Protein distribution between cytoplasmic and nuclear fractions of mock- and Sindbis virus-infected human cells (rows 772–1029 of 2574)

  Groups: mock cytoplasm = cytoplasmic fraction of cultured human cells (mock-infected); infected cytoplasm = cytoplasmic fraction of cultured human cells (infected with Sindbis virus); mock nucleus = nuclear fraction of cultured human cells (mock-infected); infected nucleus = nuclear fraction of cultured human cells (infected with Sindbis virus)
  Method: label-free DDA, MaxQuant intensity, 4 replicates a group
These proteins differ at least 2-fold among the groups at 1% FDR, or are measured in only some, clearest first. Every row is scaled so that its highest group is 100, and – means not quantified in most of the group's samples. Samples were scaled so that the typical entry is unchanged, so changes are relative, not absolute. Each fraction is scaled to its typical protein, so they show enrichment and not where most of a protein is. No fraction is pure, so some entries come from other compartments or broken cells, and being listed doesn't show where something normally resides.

| symbol | protein name | mock cytoplasm | infected cytoplasm | mock nucleus | infected nucleus |
| --- | --- | --- | --- | --- | --- |
| RNPEP | Aminopeptidase B | 80 | 100 | 7 | 9 |
| MSH6 | DNA mismatch repair protein Msh6 | 100 | 91 | 10 | 3 |
| NSF | Vesicle-fusing ATPase | 88 | 100 | 8 | 6 |
| AASDHPPT | L-aminoadipate-semialdehyde dehydrogenase-phosphopantetheinyl transferase | 99 | 100 | 4 | 20 |
| LMAN1 | Protein ERGIC-53 | 90 | 100 | 50 | 3 |
| ARL1 | ADP-ribosylation factor-like protein 1 | 98 | 100 | 7 | 6 |
| SKIC3 | Superkiller complex protein 3 | 100 | 99 | 4 | 4 |
| HSD17B12 | Very-long-chain 3-oxoacyl-CoA reductase | 93 | 100 | 4 | 9 |
| SH3GL1 | Endophilin-A2 | 75 | 100 | 4 | 4 |
| YARS1 | Tyrosine--tRNA ligase, cytoplasmic | 86 | 100 | 10 | 8 |
| SUGT1 | Protein SGT1 homolog | 88 | 100 | 15 | 5 |
| SREK1 | Splicing regulatory glutamine/lysine-rich protein 1 | 6 | 8 | 100 | 94 |
| PYGB | Glycogen phosphorylase, brain form | 69 | 100 | 3 | 6 |
| EHD1 | EH domain-containing protein 1 | 100 | 100 | 4 | 20 |
| PKM | Pyruvate kinase PKM | 79 | 100 | 12 | 9 |
| GET3 | ATPase GET3 | 100 | 97 | 6 | 6 |
| SEC31A | Protein transport protein Sec31A | 91 | 100 | 3 | 5 |
| DDX49 | Probable ATP-dependent RNA helicase DDX49 | 4 | – | 100 | 18 |
| GLA | Alpha-galactosidase A | 100 | 70 | 12 | 6 |
| HUWE1 | E3 ubiquitin-protein ligase HUWE1 | 100 | 99 | 8 | 7 |
| ACAA2 | 3-ketoacyl-CoA thiolase, mitochondrial | 100 | 85 | 10 | 7 |
| PRMT5 | Protein arginine N-methyltransferase 5 | 30 | 100 | 5 | 6 |
| PSMD3 | 26S proteasome non-ATPase regulatory subunit 3 | 89 | 100 | 8 | 9 |
| PPP2R2A | Serine/threonine-protein phosphatase 2A 55 kDa regulatory subunit B alpha isoform | 88 | 100 | 13 | 10 |
| PNO1 | RNA-binding protein PNO1 | 31 | 7 | 100 | 98 |
| LARP7 | La-related protein 7 | 12 | 20 | 71 | 100 |
| PITRM1 | Presequence protease, mitochondrial | 100 | 98 | 5 | 6 |
| GOT1 | Aspartate aminotransferase, cytoplasmic | 87 | 100 | 5 | 12 |
| PPP1CA | Serine/threonine-protein phosphatase PP1-alpha catalytic subunit | 14 | 15 | 100 | 86 |
| RRM1 | Ribonucleoside-diphosphate reductase large subunit | 100 | 92 | 6 | 16 |
| USP5 | Ubiquitin carboxyl-terminal hydrolase 5 | 88 | 100 | 4 | 4 |
| GCDH | Glutaryl-CoA dehydrogenase, mitochondrial | 89 | 100 | 26 | 3 |
| UBA1 | Ubiquitin-like modifier-activating enzyme 1 | 84 | 100 | 13 | 9 |
| SMC1A | Structural maintenance of chromosomes protein 1A | 9 | 11 | 100 | 99 |
| MAGOHB | Protein mago nashi homolog 2 | 14 | 28 | 100 | 96 |
| PSMB7 | Proteasome subunit beta type-7 | 74 | 100 | 3 | 18 |
| FKBP4 | Peptidyl-prolyl cis-trans isomerase FKBP4 | 86 | 100 | 16 | 11 |
| POLDIP2 | Polymerase delta-interacting protein 2 | 100 | 55 | 23 | 4 |
| PSME1 | Proteasome activator complex subunit 1 | 72 | 100 | 2 | 8 |
| THOP1 | Thimet oligopeptidase | 85 | 100 | 5 | 4 |
| LEO1 | RNA polymerase-associated protein LEO1 | 6 | 9 | 100 | 31 |
| NKAP | NF-kappa-B-activating protein | – | 3 | 100 | 57 |
| UBE2C | Ubiquitin-conjugating enzyme E2 C | 100 | 15 | 5 | – |
| BRD8 | Bromodomain-containing protein 8 | 4 | – | 100 | 90 |
| PNP | Purine nucleoside phosphorylase | 76 | 100 | 9 | 7 |
| DNAJA3 | DnaJ homolog subfamily A member 3, mitochondrial | 12 | 9 | 100 | 84 |
| KIN | DNA/RNA-binding protein KIN17 | 10 | 7 | 100 | 54 |
| IGF2BP1 | Insulin-like growth factor 2 mRNA-binding protein 1 | 16 | 19 | 51 | 100 |
| CYB5A | Cytochrome b5 | 100 | 83 | 7 | 10 |
| HYOU1 | Hypoxia up-regulated protein 1 | 96 | 100 | 5 | 5 |
| PAFAH1B1 | Platelet-activating factor acetylhydrolase IB subunit beta | 82 | 100 | 5 | 4 |
| ADPRS | ADP-ribosylhydrolase ARH3 | 100 | 93 | 8 | 5 |
| SLK | STE20-like serine/threonine-protein kinase | 90 | 100 | 8 | 4 |
| ATG3 | Ubiquitin-like-conjugating enzyme ATG3 | 81 | 100 | 7 | 3 |
| CAPN2 | Calpain-2 catalytic subunit | 60 | 100 | – | 2 |
| LUZP1 | Leucine zipper protein 1 | 9 | 7 | 22 | 100 |
| ACOT7 | Cytosolic acyl coenzyme A thioester hydrolase | 86 | 100 | 5 | 9 |
| PFKP | ATP-dependent 6-phosphofructokinase, platelet type | 80 | 100 | 10 | 8 |
| DIAPH1 | Protein diaphanous homolog 1 | 86 | 100 | 12 | 5 |
| SERPINB6 | Serpin B6 | 95 | 100 | 3 | 9 |
| HMOX2 | Heme oxygenase 2 | 100 | 89 | 5 | – |
| GTF3C4 | General transcription factor 3C polypeptide 4 | 17 | 13 | 82 | 100 |
| CORO1C | Coronin-1C | 8 | 7 | 48 | 100 |
| RAD18 | E3 ubiquitin-protein ligase RAD18 | 6 | 8 | 100 | 11 |
| NCAPD2 | Condensin complex subunit 1 | 100 | 99 | 27 | 8 |
| LDHA | L-lactate dehydrogenase A chain | 83 | 100 | 12 | 9 |
| CWF19L1 | CWF19-like protein 1 | 51 | 100 | 26 | 5 |
| DIMT1 | Dimethyladenosine transferase | 12 | 9 | 100 | 31 |
| RRAS2/RRAS | Ras-related protein R-Ras2 | 6 | 7 | 100 | 86 |
| TTC1 | Tetratricopeptide repeat protein 1 | 78 | 100 | 4 | 4 |
| PSMA4 | Proteasome subunit alpha type-4 | 86 | 100 | 11 | 6 |
| TFRC | Transferrin receptor protein 1 | 76 | 100 | 7 | 6 |
| DPYSL5 | Dihydropyrimidinase-related protein 5 | 10 | 11 | 78 | 100 |
| PAK2 | Serine/threonine-protein kinase PAK 2 | 96 | 100 | 3 | 6 |
| POR | NADPH--cytochrome P450 reductase | 80 | 100 | 5 | 18 |
| NOL12 | Nucleolar protein 12 | – | 3 | 100 | 68 |
| PSMD7 | 26S proteasome non-ATPase regulatory subunit 7 | 100 | 98 | 10 | 12 |
| CWC22 | Pre-mRNA-splicing factor CWC22 homolog | – | 5 | 100 | 47 |
| SRSF4 | Serine/arginine-rich splicing factor 4 | 6 | 5 | 83 | 100 |
| STAT3 | Signal transducer and activator of transcription 3 | 100 | 89 | 4 | 6 |
| CANX | Calnexin | 88 | 100 | 11 | 10 |
| TBCA | Tubulin-specific chaperone A | 99 | 100 | 11 | 5 |
| POP1 | Ribonucleases P/MRP protein subunit POP1 | 12 | 14 | 100 | 86 |
| PSMC1 | 26S proteasome regulatory subunit 4 | 100 | 97 | 11 | 9 |
| CDCA7L | Cell division cycle-associated 7-like protein | 4 | – | 100 | 28 |
| UBE2V1 | Ubiquitin-conjugating enzyme E2 variant 1 | 84 | 100 | 3 | – |
| TUBB6 | Tubulin beta-6 chain | 95 | 100 | 4 | 6 |
| PNMA2 | Paraneoplastic antigen Ma2 | 11 | 6 | 5 | 100 |
| AURKB | Aurora kinase B | 2 | – | 100 | 47 |
| ATP2B1 | Plasma membrane calcium-transporting ATPase 1 | 88 | 100 | 7 | 7 |
| UMPS | Uridine 5'-monophosphate synthase | 70 | 100 | 11 | 8 |
| RSRC2 | Arginine/serine-rich coiled-coil protein 2 | 10 | 7 | 100 | 64 |
| CSTF1 | Cleavage stimulation factor subunit 1 | 8 | 11 | 100 | 38 |
| LARS2 | Leucine--tRNA ligase, mitochondrial | 100 | 92 | 5 | – |
| CFAP20 | Cilia- and flagella-associated protein 20 | 8 | 15 | 81 | 100 |
| CYB5B | Cytochrome b5 type B | 97 | 100 | 18 | 4 |
| NDRG1 | Protein NDRG1 | 100 | 91 | 6 | 5 |
| ARL3 | ADP-ribosylation factor-like protein 3 | 57 | 100 | 7 | 6 |
| ACOT1/ACOT2 | Acyl-coenzyme A thioesterase 1 | 100 | 94 | 5 | – |
| EPS15 | Epidermal growth factor receptor substrate 15 | 77 | 100 | 10 | 6 |
| GDI1 | Rab GDP dissociation inhibitor alpha | 92 | 100 | 11 | 11 |
| LAP3 | Cytosol aminopeptidase | 97 | 100 | 5 | 10 |
| TUBB3 | Tubulin beta-3 chain | 72 | 100 | 6 | 2 |
| INTS13 | Integrator complex subunit 13 | 15 | 2 | 100 | 71 |
| ATF7 | Cyclic AMP-dependent transcription factor ATF-7 | 3 | 3 | 100 | 41 |
| PRKCSH | Glucosidase 2 subunit beta | 96 | 100 | 9 | 5 |
| UBE2T | Ubiquitin-conjugating enzyme E2 T | 100 | 22 | 12 | 5 |
| PPP4C | Serine/threonine-protein phosphatase 4 catalytic subunit | 100 | 64 | 5 | 6 |
| PAF1 | RNA polymerase II-associated factor 1 homolog | 11 | 8 | 100 | 20 |
| PUF60 | Poly(U)-binding-splicing factor PUF60 | 14 | 18 | 100 | 96 |
| TPD52L2 | Tumor protein D54 | 94 | 100 | 18 | 12 |
| MPI | Mannose-6-phosphate isomerase | 91 | 100 | 6 | 7 |
| LSM4 | U6 snRNA-associated Sm-like protein LSm4 | 9 | 8 | 100 | 83 |
| TRIM27 | Zinc finger protein RFP | 4 | – | 100 | 50 |
| TIAL1 | Nucleolysin TIAR | 9 | 17 | 100 | 64 |
| ATP6V0A1 | V-type proton ATPase 116 kDa subunit a 1 | 8 | 8 | 51 | 100 |
| SNAP29 | Synaptosomal-associated protein 29 | 100 | 66 | 2 | – |
| SAE1 | SUMO-activating enzyme subunit 1 | 91 | 100 | 6 | 8 |
| APMAP | Adipocyte plasma membrane-associated protein | 82 | 100 | 5 | – |
| RAB21 | Ras-related protein Rab-21 | 100 | 96 | 8 | – |
| RBM7 | RNA-binding protein 7 | 5 | 5 | 100 | 51 |
| HSP90AB2P | Putative heat shock protein HSP 90-beta 2 | 67 | 100 | 2 | 3 |
| ALDH1B1 | Aldehyde dehydrogenase X, mitochondrial | 100 | 74 | 6 | 4 |
| NPEPPS | Puromycin-sensitive aminopeptidase | 84 | 100 | 9 | 7 |
| NAMPT | Nicotinamide phosphoribosyltransferase | 81 | 100 | 9 | 7 |
| DPP3 | Dipeptidyl peptidase 3 | 71 | 100 | 3 | 3 |
| PPWD1 | Peptidylprolyl isomerase domain and WD repeat-containing protein 1 | 8 | 16 | 100 | 75 |
| NUSAP1 | Nucleolar and spindle-associated protein 1 | 9 | – | 100 | 5 |
| SRP14 | Signal recognition particle 14 kDa protein | 16 | 16 | 100 | 66 |
| UCHL3 | Ubiquitin carboxyl-terminal hydrolase isozyme L3 | 86 | 100 | 5 | 2 |
| GTF3C5 | General transcription factor 3C polypeptide 5 | 15 | 8 | 87 | 100 |
| NUP50 | Nuclear pore complex protein Nup50 | 12 | 13 | 100 | 87 |
| NRDC | Nardilysin | 91 | 100 | 5 | 4 |
| SCAMP1 | Secretory carrier-associated membrane protein 1 | 100 | 74 | 4 | 14 |
| ARL2 | ADP-ribosylation factor-like protein 2 | 95 | 100 | 10 | 7 |
| CAV1/CAV3 | Caveolin-1 | – | 2 | 100 | 53 |
| ZNF711 | Zinc finger protein 711 | 4 | – | 100 | – |
| NCLN | BOS complex subunit NCLN | 78 | 100 | 53 | 4 |
| PDXDC1 | Pyridoxal-dependent decarboxylase domain-containing protein 1 | 100 | 80 | 4 | – |
| AHCYL1 | S-adenosylhomocysteine hydrolase-like protein 1 | 87 | 100 | 14 | 4 |
| MAT2A | S-adenosylmethionine synthase isoform type-2 | 82 | 100 | 6 | 5 |
| PLS3 | Plastin-3 | 81 | 100 | 12 | 15 |
| PSME3 | Proteasome activator complex subunit 3 | 82 | 100 | 20 | 13 |
| AKR7A2 | Aflatoxin B1 aldehyde reductase member 2 | 100 | 96 | 13 | 5 |
| EXOSC5 | Exosome complex component RRP46 | 7 | 14 | 100 | 90 |
| SMC2 | Structural maintenance of chromosomes protein 2 | 96 | 100 | 33 | 10 |
| PGD | 6-phosphogluconate dehydrogenase, decarboxylating | 80 | 100 | 13 | 11 |
| CUSTOS | Protein CUSTOS | – | 4 | 85 | 100 |
| PTPN11 | Tyrosine-protein phosphatase non-receptor type 11 | 87 | 100 | 5 | 9 |
| IRS4 | Insulin receptor substrate 4 | 25 | 16 | 100 | 66 |
| XPC | DNA repair protein complementing XP-C cells | 5 | 5 | 100 | 98 |
| TLN1 | Talin-1 | 98 | 100 | 16 | 9 |
| UBE2L3 | Ubiquitin-conjugating enzyme E2 L3 | 89 | 100 | 10 | 10 |
| TUBB2A | Tubulin beta-2A chain | 95 | 100 | 4 | 7 |
| EEF1G | Elongation factor 1-gamma | 72 | 100 | 15 | 20 |
| MCM5 | DNA replication licensing factor MCM5 | 18 | 21 | 87 | 100 |
| BUD23 | 18S rRNA (guanine-N(7))-methyltransferase | 26 | 4 | 100 | 22 |
| GLOD4 | Glyoxalase domain-containing protein 4 | 93 | 100 | 11 | 6 |
| EPB41L2 | Band 4.1-like protein 2 | 14 | 15 | 100 | 81 |
| FH | Fumarate hydratase, mitochondrial | 81 | 100 | 6 | 8 |
| PABPC4 | Polyadenylate-binding protein 4 | 15 | 18 | 32 | 100 |
| XPO7 | Exportin-7 | 100 | 89 | 7 | 4 |
| LTA4H | Leukotriene A-4 hydrolase | 84 | 100 | 8 | 6 |
| BUD31 | Protein BUD31 homolog | 5 | 4 | 100 | 42 |
| GPI | Glucose-6-phosphate isomerase | 83 | 100 | 11 | 11 |
| CAB39 | Calcium-binding protein 39 | 96 | 100 | 4 | 5 |
| PITPNB | Phosphatidylinositol transfer protein beta isoform | 86 | 100 | 7 | 6 |
| SET | Protein SET | 63 | 100 | 18 | 13 |
| CCDC12 | Coiled-coil domain-containing protein 12 | 7 | 8 | 100 | 24 |
| CHLSN | Protein cholesin | 14 | 14 | 91 | 100 |
| PPA2 | Inorganic pyrophosphatase 2, mitochondrial | 100 | 95 | 10 | 6 |
| SUMF2 | Inactive C-alpha-formylglycine-generating enzyme 2 | 93 | 100 | 9 | 12 |
| PSMG2 | Proteasome assembly chaperone 2 | 80 | 100 | 5 | – |
| CYB5R3 | NADH-cytochrome b5 reductase 3 | 88 | 100 | 17 | 9 |
| CAND1 | Cullin-associated NEDD8-dissociated protein 1 | 80 | 100 | 12 | 10 |
| LSS | Lanosterol synthase | 77 | 100 | 5 | 18 |
| PBK | Lymphokine-activated killer T-cell-originated protein kinase | 100 | 97 | 6 | 5 |
| PHGDH | D-3-phosphoglycerate dehydrogenase | 89 | 100 | 11 | 8 |
| RBM8A | RNA-binding protein 8A | 14 | 21 | 100 | 71 |
| RBBP5 | Retinoblastoma-binding protein 5 | 9 | 7 | 100 | 97 |
| PSMB4 | Proteasome subunit beta type-4 | 88 | 100 | 17 | 7 |
| PGM1 | Phosphoglucomutase-1 | 80 | 100 | 4 | 6 |
| HEXB | Beta-hexosaminidase subunit beta | 100 | 83 | 9 | 3 |
| SF3B5 | Splicing factor 3B subunit 5 | 13 | 14 | 100 | 84 |
| CIAPIN1 | Anamorsin | 95 | 100 | 3 | 3 |
| RANBP9 | Ran-binding protein 9 | 88 | 100 | 9 | 5 |
| ELAC2 | Zinc phosphodiesterase ELAC protein 2 | 100 | 86 | 4 | 4 |
| ADK | Adenosine kinase | 73 | 100 | 7 | – |
| LRRC40 | Leucine-rich repeat-containing protein 40 | 96 | 100 | 18 | 4 |
| CKB | Creatine kinase B-type | 88 | 100 | 14 | 13 |
| RAB2A | Ras-related protein Rab-2A | 82 | 100 | 14 | 2 |
| GRWD1 | Glutamate-rich WD repeat-containing protein 1 | 12 | 15 | 71 | 100 |
| KIF5B | Kinesin-1 heavy chain | 89 | 100 | 16 | 9 |
| CCT3 | T-complex protein 1 subunit gamma | 90 | 100 | 17 | 13 |
| ASNS | Asparagine synthetase [glutamine-hydrolyzing] | 100 | 100 | 7 | 6 |
| TJP2 | Tight junction protein 2 | 13 | 11 | 100 | 85 |
| ZBTB8OS | Protein archease | 12 | 12 | 85 | 100 |
| CALR | Calreticulin | 87 | 100 | 14 | 11 |
| PEBP1 | Phosphatidylethanolamine-binding protein 1 | 89 | 100 | 12 | 8 |
| SEC23B | Protein transport protein Sec23B | 88 | 100 | 13 | 4 |
| ZNF629 | Zinc finger protein 629 | 13 | 2 | 99 | 100 |
| RNGTT | mRNA-capping enzyme | 100 | 93 | 13 | 4 |
| CAPRIN1 | Caprin-1 | 15 | 19 | 53 | 100 |
| EHD4 | EH domain-containing protein 4 | 88 | 100 | 7 | 7 |
| HDDC2 | 5'-deoxynucleotidase HDDC2 | 96 | 100 | – | 6 |
| DYNC1LI1 | Cytoplasmic dynein 1 light intermediate chain 1 | 78 | 100 | 12 | 23 |
| RCN2 | Reticulocalbin-2 | 87 | 100 | 7 | 9 |
| DTYMK | Thymidylate kinase | 87 | 100 | 15 | 13 |
| CENPH | Centromere protein H | 3 | 2 | 4 | 100 |
| SUCLG1 | Succinate--CoA ligase [ADP/GDP-forming] subunit alpha, mitochondrial | 97 | 100 | 16 | 6 |
| CAP1 | Adenylyl cyclase-associated protein 1 | 85 | 100 | 10 | 8 |
| POLR2D | DNA-directed RNA polymerase II subunit RPB4 | 8 | 8 | 100 | 8 |
| PPIL4 | Peptidyl-prolyl cis-trans isomerase-like 4 | 14 | 16 | 100 | 88 |
| NDRG3 | Protein NDRG3 | 100 | 84 | 4 | – |
| HSP90B1 | Endoplasmin | 99 | 100 | 18 | 13 |
| ALDOA | Fructose-bisphosphate aldolase A | 90 | 100 | 13 | 11 |
| PYGL | Glycogen phosphorylase, liver form | 81 | 100 | 9 | 4 |
| MGA | MAX gene-associated protein | 4 | – | 100 | 32 |
| PRDX4 | Peroxiredoxin-4 | 84 | 100 | 18 | 13 |
| SERPINH1 | Serpin H1 | 86 | 100 | 16 | 9 |
| PSMA6 | Proteasome subunit alpha type-6 | 88 | 100 | 13 | 13 |
| KCTD12 | BTB/POZ domain-containing protein KCTD12 | 87 | 100 | 20 | 7 |
| CSTB | Cystatin-B | 83 | 100 | 9 | 10 |
| B3GAT3 | Galactosylgalactosylxylosylprotein 3-beta-glucuronosyltransferase 3 | 100 | 73 | 5 | – |
| GSTO1 | Glutathione S-transferase omega-1 | 82 | 100 | 10 | 13 |
| RPRD1A | Regulation of nuclear pre-mRNA domain-containing protein 1A | 6 | 10 | 100 | 16 |
| PRPS1 | Ribose-phosphate pyrophosphokinase 1 | 95 | 100 | 13 | 12 |
| TRIP12 | E3 ubiquitin-protein ligase TRIP12 | 7 | 6 | 100 | 75 |
| DDX20 | Probable ATP-dependent RNA helicase DDX20 | 18 | 11 | 25 | 100 |
| API5 | Apoptosis inhibitor 5 | 15 | 19 | 100 | 93 |
| SEPTIN11 | Septin-11 | 100 | 99 | 12 | 6 |
| MYO1B | Unconventional myosin-Ib | 10 | 12 | 87 | 100 |
| NANS | N-acetylneuraminate-9-phosphate synthase | 74 | 100 | 6 | 9 |
| JPT2 | Jupiter microtubule associated homolog 2 | 100 | 95 | 10 | 6 |
| TXNDC17 | Thioredoxin domain-containing protein 17 | 75 | 100 | 16 | 11 |
| ATP5ME | ATP synthase F(0) complex subunit e, mitochondrial | 100 | 48 | 5 | 7 |
| ANXA11 | Annexin A11 | 6 | 15 | 100 | 16 |
| SRM | Spermidine synthase | 78 | 100 | 11 | 12 |
| FSCN1 | Fascin | 91 | 100 | 9 | 10 |
| ENOPH1 | Enolase-phosphatase E1 | 48 | 100 | 6 | 2 |
| PSMB1 | Proteasome subunit beta type-1 | 87 | 100 | 14 | 11 |
| CBS | Cystathionine beta-synthase | 99 | 100 | 7 | 6 |
| CSTF2 | Cleavage stimulation factor subunit 2 | 12 | 14 | 100 | 50 |
| CCT5 | T-complex protein 1 subunit epsilon | 82 | 100 | 21 | 12 |
| AK6 | Adenylate kinase isoenzyme 6 | 96 | 100 | 8 | 15 |
| RAB7A | Ras-related protein Rab-7a | 94 | 100 | 12 | 14 |
| P4HB | Protein disulfide-isomerase | 95 | 100 | 20 | 14 |
| ITPR3 | Inositol 1,4,5-trisphosphate-gated calcium channel ITPR3 | 4 | 10 | 61 | 100 |
| PUS7 | Pseudouridylate synthase 7 homolog | 100 | 94 | 5 | – |
| PSMD11 | 26S proteasome non-ATPase regulatory subunit 11 | 100 | 100 | 16 | 15 |
| BLVRB | Flavin reductase (NADPH) | 93 | 100 | 14 | 4 |
| RFC3 | Replication factor C subunit 3 | 20 | 12 | 96 | 100 |
| TRAP1 | Heat shock protein 75 kDa, mitochondrial | 100 | 94 | 14 | 9 |
| ACBD3 | Golgi resident protein GCP60 | 89 | 100 | 18 | 6 |
| FAF1 | FAS-associated factor 1 | 76 | 100 | 8 | 29 |
| MRTO4 | mRNA turnover protein 4 homolog | 16 | 24 | 100 | 55 |
| CLUH | Clustered mitochondria protein homolog | 100 | 94 | 5 | – |
| ATP6V0D1 | V-type proton ATPase subunit d 1 | 14 | 10 | 37 | 100 |